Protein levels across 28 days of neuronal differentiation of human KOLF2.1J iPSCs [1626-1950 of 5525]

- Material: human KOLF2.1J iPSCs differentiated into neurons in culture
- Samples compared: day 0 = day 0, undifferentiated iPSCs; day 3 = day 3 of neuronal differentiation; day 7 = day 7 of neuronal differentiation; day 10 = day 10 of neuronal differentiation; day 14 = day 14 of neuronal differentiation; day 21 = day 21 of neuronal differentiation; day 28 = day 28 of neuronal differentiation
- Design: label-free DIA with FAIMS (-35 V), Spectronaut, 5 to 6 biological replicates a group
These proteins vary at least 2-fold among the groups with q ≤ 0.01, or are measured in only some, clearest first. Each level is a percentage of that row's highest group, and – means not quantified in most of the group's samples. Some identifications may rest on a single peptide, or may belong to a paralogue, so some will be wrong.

gene	description	day 0	day 3	day 7	day 10	day 14	day 21	day 28
TCF7L1	Transcription factor 7-like 1	100	48	4	–	31	–	–
ZBTB9	Zinc finger and BTB domain-containing protein 9	100	74	34	16	15	15	–
IDS	Iduronate 2-sulfatase	100	90	71	33	28	19	14
PDCD11	Protein RRP5 homolog	20	18	31	19	68	85	100
SLC25A11	Mitochondrial 2-oxoglutarate/malate carrier protein	21	42	99	92	97	100	88
SACS	Sacsin	28	47	90	87	92	100	91
IPO5	Importin-5	100	66	35	37	37	34	33
HMGCS1	Hydroxymethylglutaryl-CoA synthase, cytoplasmic	100	32	31	35	33	47	58
EPB41L5	Band 4.1-like protein 5	32	100	77	45	36	34	31
HDLBP	Vigilin	100	78	49	49	39	39	38
GFOD2	Glucose-fructose oxidoreductase domain-containing protein 2	17	19	46	94	100	99	57
DDX24	ATP-dependent RNA helicase DDX24	99	100	83	49	37	33	27
SHC1	SHC-transforming protein 1	100	52	29	35	37	34	27
MAT2B	Methionine adenosyltransferase 2 subunit beta	88	100	54	51	39	31	32
CSNK1G2	Casein kinase I isoform gamma-2	24	26	33	58	79	84	100
VPS37D	Vacuolar protein sorting-associated protein 37D	7	13	–	58	–	74	100
LTA4H	Leukotriene A-4 hydrolase	100	85	56	58	46	35	33
RAB43	Ras-related protein Rab-43	100	17	8	–	–	11	–
TAB3	TGF-beta-activated kinase 1 and MAP3K7-binding protein 3	20	21	46	70	68	91	100
TP53BP2	Apoptosis-stimulating of p53 protein 2	76	100	49	44	25	18	23
ALDH4A1	Delta-1-pyrroline-5-carboxylate dehydrogenase, mitochondrial	33	54	81	100	97	90	90
ATP6V0A2	V-type proton ATPase 116 kDa subunit a 2	100	79	35	19	14	25	13
SEPTIN7	Septin-7	34	45	61	76	85	85	100
VPS50	Syndetin	31	52	75	81	85	90	100
PLD2	Phospholipase D2	100	94	49	21	19	19	–
CHERP	Calcium homeostasis endoplasmic reticulum protein	93	100	69	47	38	35	33
DYNC1LI1	Cytoplasmic dynein 1 light intermediate chain 1	31	38	81	100	89	84	84
RAB30	Ras-related protein Rab-30	23	36	76	71	81	93	100
SIN3A	Paired amphipathic helix protein Sin3a	94	100	72	57	48	37	33
RPL13	Large ribosomal subunit protein eL13	100	72	45	40	38	34	33
TMTC3	Protein O-mannosyl-transferase TMTC3	100	94	63	38	35	35	32
SLC25A21	Mitochondrial 2-oxodicarboxylate carrier	100	93	97	52	46	34	26
AP2M1	AP-2 complex subunit mu	32	37	49	64	77	86	100
CBX3	Chromobox protein homolog 3	100	96	69	49	41	35	33
WRNIP1	ATPase WRNIP1	23	100	90	81	79	73	81
ZNF592	Zinc finger protein 592	39	100	64	46	43	43	18
SPAST	Spastin	49	30	63	76	86	85	100
ATP6V0D1	V-type proton ATPase subunit d 1	31	22	37	54	77	95	100
ATRN	Attractin	31	44	65	72	82	100	93
NELFE	Negative elongation factor E	100	92	47	40	32	22	26
XPO4	Exportin-4	100	86	39	37	33	28	27
NPTX2	Neuronal pentraxin-2	–	100	53	46	31	17	–
ZNF121	Zinc finger protein 121	100	52	22	12	9	12	–
JADE1	Protein Jade-1	100	45	23	9	10	11	–
UFL1	E3 UFM1-protein ligase 1	47	100	74	40	29	32	33
ARHGEF10	Rho guanine nucleotide exchange factor 10	100	36	11	14	7	12	10
FAR1	Fatty acyl-CoA reductase 1	100	62	25	23	18	20	12
UNG	Uracil-DNA glycosylase	100	19	–	5	7	8	–
STMN2	Stathmin-2	–	12	51	59	66	73	100
CENATAC	Centrosomal AT-AC splicing factor	100	91	35	29	20	17	–
SLC44A3	Choline transporter-like protein 3	5	3	7	27	32	45	100
NSG1	Neuronal vesicle trafficking-associated protein 1	9	–	45	75	100	94	95
PABPN1	Polyadenylate-binding protein 2	100	100	51	12	16	7	16
MED14	Mediator of RNA polymerase II transcription subunit 14	85	100	50	38	32	31	27
MTMR3	Phosphatidylinositol-3,5-bisphosphate 3-phosphatase MTMR3	17	52	74	100	97	87	78
VIRMA	Protein virilizer homolog	84	100	77	56	44	41	36
TEAD3	Transcriptional enhancer factor TEF-5	62	100	55	32	21	28	24
DIS3L2	DIS3-like exonuclease 2	30	37	51	65	79	91	100
PCDH10	Protocadherin-10	100	57	31	8	23	32	29
TRIP12	E3 ubiquitin-protein ligase TRIP12	100	90	71	41	34	35	27
BBOX1	Gamma-butyrobetaine dioxygenase	15	33	71	96	100	83	75
GNA13	Guanine nucleotide-binding protein subunit alpha-13	36	46	95	78	76	90	100
DHRS7	Dehydrogenase/reductase SDR family member 7	25	37	67	70	82	100	96
ARMC6	Armadillo repeat-containing protein 6	100	34	29	42	43	51	57
SEPTIN10	Septin-10	36	9	14	30	58	90	100
ZCCHC9	Zinc finger CCHC domain-containing protein 9	100	72	31	11	13	13	–
THUMPD3	tRNA (guanine(6)-N(2))-methyltransferase THUMP3	100	74	36	31	27	27	37
ETNK1	ethanolamine kinase	100	62	39	40	29	29	16
AK6	Adenylate kinase isoenzyme 6	100	45	12	20	19	15	–
CLNS1A	Methylosome subunit pICln	100	49	24	37	21	22	17
CAMSAP1	Calmodulin-regulated spectrin-associated protein 1	32	32	59	81	79	94	100
PRDX2	Peroxiredoxin-2	33	37	54	82	94	100	99
TTF1	Transcription termination factor 1	100	73	42	20	14	15	17
DIAPH1	Protein diaphanous homolog 1	100	54	34	41	38	35	39
PKN2	Serine/threonine-protein kinase N2	92	100	38	27	24	22	20
NAGLU	Alpha-N-acetylglucosaminidase	25	89	92	100	91	80	65
PTPN6	Tyrosine-protein phosphatase non-receptor type 6	100	32	10	16	–	–	–
GPI	Glucose-6-phosphate isomerase	77	36	31	56	79	94	100
APBA2	Amyloid-beta A4 precursor protein-binding family A member 2	27	78	85	100	90	94	95
ICA1	Islet cell autoantigen 1	47	13	27	43	69	100	93
CHD1L	Chromodomain-helicase-DNA-binding protein 1-like	96	100	42	29	21	22	20
RAVER1	Ribonucleoprotein PTB-binding 1	100	77	25	14	13	13	17
TRMT6	tRNA (adenine(58)-N(1))-methyltransferase non-catalytic subunit TRM6	98	100	48	41	35	31	29
YWHAH	14-3-3 protein eta	44	29	36	53	64	80	100
KIFBP	KIF-binding protein	100	87	72	53	29	26	24
DIAPH3	Protein diaphanous homolog 3	22	10	–	58	100	97	83
SAMD14	Sterile alpha motif domain-containing protein 14	–	–	16	40	72	96	100
NFAT5	Nuclear factor of activated T-cells 5	87	13	55	100	90	81	63
LLPH	Protein LLP homolog	100	74	47	35	20	18	21
DHPS	Deoxyhypusine synthase	100	76	45	56	42	31	27
ENGASE	Cytosolic endo-beta-N-acetylglucosaminidase	28	51	63	92	100	87	80
CALB1	Calbindin	22	14	10	61	94	100	92
PPFIBP1	Liprin-beta-1	100	31	19	10	18	23	34
UGDH	UDP-glucose 6-dehydrogenase	100	69	41	35	35	39	36
MSN	Moesin	100	90	77	66	47	28	29
VAPA	Vesicle-associated membrane protein-associated protein A	34	48	75	70	73	79	100
SMC3	Structural maintenance of chromosomes protein 3	88	100	67	47	40	37	39
BCOR	BCL-6 corepressor	100	41	22	18	15	15	–
FABP7	Fatty acid-binding protein, brain	55	18	–	15	20	53	100
CEP41	Centrosomal protein of 41 kDa	21	22	17	61	88	92	100
USP10	Ubiquitin carboxyl-terminal hydrolase 10	100	77	47	46	37	33	31
CPSF1	Cleavage and polyadenylation specificity factor subunit 1	96	100	75	57	47	42	39
KIF3B	Kinesin-like protein KIF3B	25	22	34	47	59	81	100
NSG2	Neuronal vesicle trafficking-associated protein 2	9	5	15	41	78	97	100
SH3BP5L	SH3 domain-binding protein 5-like	24	25	43	86	87	100	89
SETDB1	Histone-lysine N-methyltransferase SETDB1	100	78	68	50	42	44	21
CCDC25	Coiled-coil domain-containing protein 25	85	100	35	31	32	26	29
FAM98A	Protein FAM98A	100	54	47	40	36	30	27
DMAC1	Distal membrane-arm assembly complex protein 1	100	37	28	30	28	34	25
FNBP1L	Formin-binding protein 1-like	41	23	58	96	100	83	91
EIF3A	Eukaryotic translation initiation factor 3 subunit A	100	75	48	36	32	32	32
GPM6A	Neuronal membrane glycoprotein M6-a	–	–	21	31	53	77	100
NKIRAS1	NF-kappa-B inhibitor-interacting Ras-like protein 1	11	29	47	59	89	100	95
TTI1	TELO2-interacting protein 1 homolog	100	76	29	28	22	23	19
SOCS2	Suppressor of cytokine signaling 2	100	26	39	70	81	86	77
GNS	N-acetylglucosamine-6-sulfatase	25	100	97	82	69	50	55
NOA1	Nitric oxide-associated protein 1	100	40	20	19	17	18	18
DLGAP4	Disks large-associated protein 4	22	27	68	96	91	100	95
APBA1	Amyloid-beta A4 precursor protein-binding family A member 1	–	–	–	26	46	100	78
NIP7	60S ribosome subunit biogenesis protein NIP7 homolog	100	75	48	28	23	20	32
MID1	E3 ubiquitin-protein ligase Midline-1	100	35	93	91	62	41	33
KCNJ6	G protein-activated inward rectifier potassium channel 2	–	100	66	26	26	32	34
TTL	Tubulin--tyrosine ligase	24	39	27	50	71	87	100
SSBP3	Single-stranded DNA-binding protein 3	44	100	72	54	23	12	–
UTP23	rRNA-processing protein UTP23 homolog	100	89	49	32	28	28	28
YARS1	Tyrosine--tRNA ligase, cytoplasmic	61	33	50	72	70	60	100
YBX2	Y-box-binding protein 2	100	18	–	–	16	22	41
RAB14	Ras-related protein Rab-14	26	30	50	59	74	84	100
GTF2E1	General transcription factor IIE subunit 1	100	93	41	27	21	18	18
EIF2AK2	Interferon-induced, double-stranded RNA-activated protein kinase	100	51	29	36	36	46	39
TSEN54	tRNA-splicing endonuclease subunit Sen54	100	59	29	29	11	–	–
GATB	Glutamyl-tRNA(Gln) amidotransferase subunit B, mitochondrial	–	19	39	92	95	100	98
PPP1R12B	Protein phosphatase 1 regulatory subunit 12B	17	9	20	47	40	77	100
LNPEP	Leucyl-cystinyl aminopeptidase	16	52	56	60	78	100	72
GTF2I	General transcription factor II-I	100	95	71	55	46	48	41
LYSMD1	LysM and putative peptidoglycan-binding domain-containing protein 1	13	44	65	92	100	95	86
RPS6	Small ribosomal subunit protein eS6	100	68	45	43	39	39	37
MAP2K6	Dual specificity mitogen-activated protein kinase kinase 6	55	40	80	100	91	80	74
KCTD16	BTB/POZ domain-containing protein KCTD16	–	21	30	51	83	87	100
CDK5RAP3	CDK5 regulatory subunit-associated protein 3	56	100	62	40	30	24	22
RSU1	Ras suppressor protein 1	100	52	29	41	37	31	39
SIX4	Homeobox protein SIX4	100	40	27	18	9	–	–
RPS2	Small ribosomal subunit protein uS5	100	76	51	47	42	41	35
PC	Pyruvate carboxylase, mitochondrial	29	99	100	78	72	72	67
BAZ1B	Tyrosine-protein kinase BAZ1B	42	86	100	59	49	43	33
JAM3	Junctional adhesion molecule C	25	51	100	79	71	67	61
DDX28	Probable ATP-dependent RNA helicase DDX28	100	75	44	31	28	30	26
TUBB	Tubulin beta chain	23	33	44	83	100	84	88
ISLR2	Immunoglobulin superfamily containing leucine-rich repeat protein 2	100	75	45	23	22	9	8
IQGAP3	Ras GTPase-activating-like protein IQGAP3	100	97	15	10	23	21	–
ARHGAP17	Rho GTPase-activating protein 17	87	100	64	54	40	22	17
CDC73	Parafibromin	100	82	47	32	27	23	24
PLCD1	1-phosphatidylinositol 4,5-bisphosphate phosphodiesterase delta-1	22	44	97	100	87	74	67
STOM	Stomatin	100	38	8	–	–	–	–
POMT2	Protein O-mannosyl-transferase 2	17	43	100	57	75	90	99
CYB5R3	NADH-cytochrome b5 reductase 3	29	43	100	82	80	70	75
EIF4A2	Eukaryotic initiation factor 4A-II	38	40	75	100	87	92	90
CD55	Complement decay-accelerating factor	22	84	100	56	55	41	40
PYGL	Glycogen phosphorylase, liver form	43	31	37	39	54	97	100
COQ8A	Atypical kinase COQ8A, mitochondrial	33	100	77	46	41	41	30
LIMD2	LIM domain-containing protein 2	39	100	66	50	37	27	17
ATR	Serine/threonine-protein kinase ATR	100	84	16	12	10	16	–
BICD1	Protein bicaudal D homolog 1	21	40	100	50	32	38	44
PCBD2	Pterin-4-alpha-carbinolamine dehydratase 2	24	33	37	67	92	78	100
ZMYND8	Zinc finger MYND-type containing 8	99	100	95	62	53	47	36
BRD7	Bromodomain-containing protein 7	71	100	60	34	26	23	20
SMCHD1	Structural maintenance of chromosomes flexible hinge domain-containing protein 1	56	100	44	29	31	33	24
APC2	Adenomatous polyposis coli protein 2	–	16	74	99	94	100	78
SFXN1	Sideroflexin-1	36	48	81	76	82	86	100
PDIA5	Protein disulfide-isomerase A5	33	100	81	52	40	34	20
SEPTIN8	Septin-8	78	44	28	48	77	93	100
TELO2	Telomere length regulation protein TEL2 homolog	100	69	40	39	36	36	31
MAPK3	Mitogen-activated protein kinase 3	32	26	46	80	94	100	87
PSME3IP1	PSME3-interacting protein	100	48	9	5	–	–	–
NECAP2	Adaptin ear-binding coat-associated protein 2	100	58	13	–	–	–	–
LRRC28	Leucine-rich repeat-containing protein 28	6	9	3	40	7	32	100
DOT1L	Histone-lysine N-methyltransferase, H3 lysine-79 specific	13	13	24	52	93	95	100
QDPR	Dihydropteridine reductase	34	55	49	60	68	82	100
WDR89	WD repeat-containing protein 89	80	100	57	36	27	31	25
DLG4	Disks large homolog 4	19	23	51	76	100	92	81
KEAP1	Kelch-like ECH-associated protein 1	100	82	45	48	41	41	23
CCDC88A	Girdin	26	34	100	100	77	78	81
ZNF280C	Zinc finger protein 280C	51	90	100	59	48	44	28
LOXL1	Lysyl oxidase homolog 1	15	100	63	41	41	27	16
CDC40	Pre-mRNA-processing factor 17	78	100	53	34	29	26	25
VEZT	Vezatin	26	28	86	100	96	95	85
TUBGCP5	Gamma-tubulin complex component 5	72	100	46	41	23	30	–
PEX11B	Peroxisomal membrane protein 11B	23	50	97	76	84	100	99
HACL1	2-hydroxyacyl-CoA lyase 1	100	39	17	16	21	28	30
OCLN	Occludin	100	7	–	–	–	–	5
GTPBP4	GTP-binding protein 4	93	100	71	45	42	41	32
DGCR8	Microprocessor complex subunit DGCR8	99	100	75	49	37	40	19
TPX2	Targeting protein for Xklp2	100	48	8	21	6	5	–
SDC1	Syndecan-1	100	21	–	8	17	40	52
RBM4B	RNA-binding protein 4B	31	59	100	90	98	96	90
TXLNG	Gamma-taxilin	100	27	16	22	17	16	29
WNK2	Serine/threonine-protein kinase WNK2	37	32	50	69	90	100	99
MED24	Mediator of RNA polymerase II transcription subunit 24	72	100	48	42	38	31	29
PRODH	Proline dehydrogenase 1, mitochondrial	10	18	51	41	39	45	100
SEMA7A	Semaphorin-7A	22	–	40	63	70	89	100
DHX16	Pre-mRNA-splicing factor ATP-dependent RNA helicase DHX16	94	100	60	51	38	35	27
EPHB3	Ephrin type-B receptor 3	100	44	28	53	73	87	77
TAF6	Transcription initiation factor TFIID subunit 6	100	73	36	23	24	19	15
RNGTT	mRNA-capping enzyme	52	100	68	60	54	41	30
WDR44	WD repeat-containing protein 44	77	29	49	76	77	92	100
GLDC	Glycine dehydrogenase (decarboxylating), mitochondrial	98	100	87	51	41	30	25
TCEA1	Transcription elongation factor A protein 1	100	94	59	56	43	32	40
NUP42	Nucleoporin NUP42	100	99	94	53	37	29	28
ABCF1	ATP-binding cassette sub-family F member 1	100	87	55	42	35	35	35
DOCK3	Dedicator of cytokinesis protein 3	75	16	24	62	84	95	100
SMIM26	Small integral membrane protein 26	100	53	–	15	13	14	–
BRD1	Bromodomain-containing protein 1	41	86	100	62	48	38	26
ZFAND5	AN1-type zinc finger protein 5	100	45	20	27	22	19	10
POU2F1	POU domain, class 2, transcription factor 1	78	100	76	56	36	36	22
TMEM145	Transmembrane protein 145	–	–	13	45	61	93	100
SLC12A2	Solute carrier family 12 member 2	20	100	83	58	61	55	46
LPCAT4	Lysophospholipid acyltransferase LPCAT4	52	31	44	59	80	100	77
MTA2	Metastasis-associated protein MTA2	55	100	70	46	35	34	31
PRKCA	Protein kinase C alpha type	20	10	18	24	34	56	100
SLC44A2	Choline transporter-like protein 2	31	49	76	70	88	99	100
FAM210B	Protein FAM210B, mitochondrial	6	49	100	73	82	81	48
FBXO42	F-box only protein 42	26	36	51	71	73	92	100
BIN1	Myc box-dependent-interacting protein 1	20	43	41	75	81	91	100
MPP7	MAGUK p55 subfamily member 7	27	100	39	36	35	28	24
NUP133	Nuclear pore complex protein Nup133	100	100	78	46	40	42	36
ATP1A1	Sodium/potassium-transporting ATPase subunit alpha-1	100	71	47	31	31	34	43
PLOD1	Procollagen-lysine,2-oxoglutarate 5-dioxygenase 1	65	100	48	33	33	32	26
PGLS	6-phosphogluconolactonase	22	29	34	81	100	88	84
METAP2	Methionine aminopeptidase 2	100	39	26	29	26	23	37
ATP6V1G1	V-type proton ATPase subunit G 1	27	23	13	59	100	99	97
ARPC5	Actin-related protein 2/3 complex subunit 5	11	19	36	94	100	80	54
LIN28B	Lin-28 homolog B	32	54	100	91	84	73	58
CYP39A1	24-hydroxycholesterol 7-alpha-hydroxylase	100	71	60	41	26	37	27
GOLIM4	Golgi integral membrane protein 4	86	100	76	44	28	27	23
ORMDL2/ORMDL1	ORM1-like protein 2	100	43	27	22	13	25	27
AGRN	Agrin	27	40	85	69	75	92	100
SGTB	Small glutamine-rich tetratricopeptide repeat-containing protein beta	20	22	49	72	89	86	100
SMN1	Survival motor neuron protein	100	83	31	22	18	21	22
PBLD	Phenazine biosynthesis-like domain-containing protein	–	20	43	71	82	91	100
CEP43	Centrosomal protein 43	100	34	24	30	26	29	13
SYVN1	E3 ubiquitin-protein ligase synoviolin	12	16	51	82	100	82	36
GRIPAP1	GRIP1-associated protein 1	34	38	64	93	91	93	100
PHIP	PH-interacting protein	51	95	100	47	38	39	32
CERT1	Ceramide transfer protein	100	67	42	44	34	32	25
KIF18B	Kinesin-like protein KIF18B	13	13	45	77	69	100	74
ARHGAP39	Rho GTPase-activating protein 39	20	22	33	56	58	100	98
SQSTM1	Sequestosome-1	100	42	36	38	30	26	30
MYADM	Myeloid-associated differentiation marker	20	21	100	68	97	87	76
LRSAM1	E3 ubiquitin-protein ligase LRSAM1	39	34	60	83	96	100	91
CBR1	Carbonyl reductase [NADPH] 1	100	39	33	41	42	45	51
ABL2	Tyrosine-protein kinase ABL2	23	38	54	78	91	97	100
CSTF1	Cleavage stimulation factor subunit 1	92	100	63	53	44	37	32
CIP2A	Protein CIP2A	92	100	–	–	6	–	–
PIAS3	E3 SUMO-protein ligase PIAS3	100	69	42	33	28	24	12
SMC6	Structural maintenance of chromosomes protein 6	65	100	57	43	38	31	26
DDX52	Probable ATP-dependent RNA helicase DDX52	100	79	53	36	30	32	23
RPL7	Large ribosomal subunit protein uL30	100	77	47	42	39	39	30
AP2S1	AP-2 complex subunit sigma	32	20	43	64	86	94	100
PDLIM3	PDZ and LIM domain protein 3	16	34	89	100	48	41	34
RNF114	E3 ubiquitin-protein ligase RNF114	100	75	31	50	47	41	43
PRKD3	Serine/threonine-protein kinase D3	71	100	34	25	18	19	–
GSE1	Genetic suppressor element 1	75	100	35	22	17	14	9
FUT1	Galactoside alpha-(1,2)-fucosyltransferase 1	6	100	–	–	–	–	–
ACTR3	Actin-related protein 3	47	40	68	89	98	97	100
DSCC1	Sister chromatid cohesion protein DCC1	100	66	11	–	–	–	–
RAD17	Cell cycle checkpoint protein RAD17	77	100	62	46	41	39	23
USP39	Ubiquitin carboxyl-terminal hydrolase 39	93	100	61	45	38	35	36
SMAP2	Stromal membrane-associated protein 2	25	35	36	68	78	76	100
SLC8A3	Sodium/calcium exchanger 3	–	–	–	–	27	77	100
NAPG	Gamma-soluble NSF attachment protein	20	30	40	67	68	79	100
PDXK	Pyridoxal kinase	52	47	26	40	55	67	100
G6PD	Glucose-6-phosphate 1-dehydrogenase	40	37	91	100	83	67	55
PHYHIP	Phytanoyl-CoA hydroxylase-interacting protein	12	100	19	13	–	–	–
ATL3	Atlastin-3	100	81	52	30	26	27	28
FKBP1A	Peptidyl-prolyl cis-trans isomerase FKBP1A	29	38	45	81	100	74	72
NEDD1	Protein NEDD1	97	100	19	8	17	–	–
RB1	Retinoblastoma-associated protein	59	100	42	18	19	13	14
CENPV	Centromere protein V	35	67	100	79	85	87	85
AKAP1	A-kinase anchor protein 1, mitochondrial	65	23	100	84	49	43	44
ANXA4	Annexin A4	100	53	20	16	12	19	–
LRWD1	Leucine-rich repeat and WD repeat-containing protein 1	75	100	62	45	39	37	29
NOC2L	Nucleolar complex protein 2 homolog	93	100	59	35	29	30	21
CISD1	CDGSH iron-sulfur domain-containing protein 1	33	26	34	48	62	78	100
YBX1	Y-box-binding protein 1	100	62	39	39	36	38	50
ATG2B	Autophagy-related protein 2 homolog B	33	37	61	89	98	100	78
VCL	Vinculin	100	32	23	30	30	30	31
PRC1	Protein regulator of cytokinesis 1	100	88	17	16	14	23	17
ZNF664	Zinc finger protein 664	16	44	100	67	53	47	–
AK5	Adenylate kinase isoenzyme 5	25	–	–	–	34	48	100
MON1A	Vacuolar fusion protein MON1 homolog A	21	26	45	77	94	100	96
UHRF2	E3 ubiquitin-protein ligase UHRF2	68	100	42	30	30	26	28
PUS1	Pseudouridylate synthase 1 homolog	100	34	26	25	25	21	19
GLRX	Glutaredoxin-1	19	33	36	96	100	90	83
SYMPK	Symplekin	90	100	76	54	46	44	35
CCDC127	Coiled-coil domain-containing protein 127	21	32	69	78	100	91	97
B3GAT3	Galactosylgalactosylxylosylprotein 3-beta-glucuronosyltransferase 3	31	87	100	100	99	96	77
ATP5F1C	ATP synthase F(1) complex subunit gamma, mitochondrial	40	50	91	86	94	100	96
DMWD	Dystrophia myotonica WD repeat-containing protein	22	25	57	74	82	96	100
GIGYF2	GRB10-interacting GYF protein 2	100	70	28	34	30	32	29
CCDC88C	Protein Daple	77	76	100	96	46	33	24
GGA2	ADP-ribosylation factor-binding protein GGA2	100	76	18	28	19	22	17
REXO4	RNA exonuclease 4	100	67	57	45	43	37	31
RPL23	Large ribosomal subunit protein uL14	100	84	52	39	29	33	28
VDAC1	Non-selective voltage-gated ion channel VDAC1	36	47	74	71	83	87	100
SYAP1	Synapse-associated protein 1	100	54	35	18	15	11	–
POP5	Ribonuclease P/MRP protein subunit POP5	100	78	10	–	–	–	–
NEK9	Serine/threonine-protein kinase Nek9	57	100	57	44	38	39	42
TRAF6	TNF receptor-associated factor 6	26	37	73	86	100	84	52
PCYOX1	Prenylcysteine oxidase 1	24	38	93	81	89	100	97
ARHGAP23	Rho GTPase-activating protein 23	33	–	16	38	56	73	100
PREX2	Phosphatidylinositol 3,4,5-trisphosphate-dependent Rac exchanger 2 protein	9	6	35	7	62	100	82
APBB2	Amyloid beta precursor protein binding family B member 2	87	24	40	77	100	86	68
PMS2P11	Putative postmeiotic segregation increased 2-like protein 11	100	48	35	23	17	–	–
ADNP	Activity-dependent neuroprotector homeobox protein	50	100	94	59	50	46	36
MAP7	Ensconsin	100	11	8	–	–	–	–
ASPH	Aspartyl/asparaginyl beta-hydroxylase	52	100	67	46	36	31	21
ISYNA1	Inositol-3-phosphate synthase 1	100	60	33	43	62	73	89
OPLAH	5-oxoprolinase	100	63	38	25	14	–	–
POLDIP3	Polymerase delta-interacting protein 3	94	100	74	49	42	42	39
BSG	Basigin	100	43	51	38	41	36	27
YIPF5	Protein YIPF5	36	46	92	95	99	100	95
ABHD11	sn-1-specific diacylglycerol lipase ABHD11	6	9	33	36	35	59	100
LAS1L	Ribosomal biogenesis protein LAS1L	100	99	80	52	49	50	40
PARD3	Partitioning defective 3 homolog	100	88	60	63	48	39	36
SF3B3	Splicing factor 3B subunit 3	91	100	85	60	49	45	39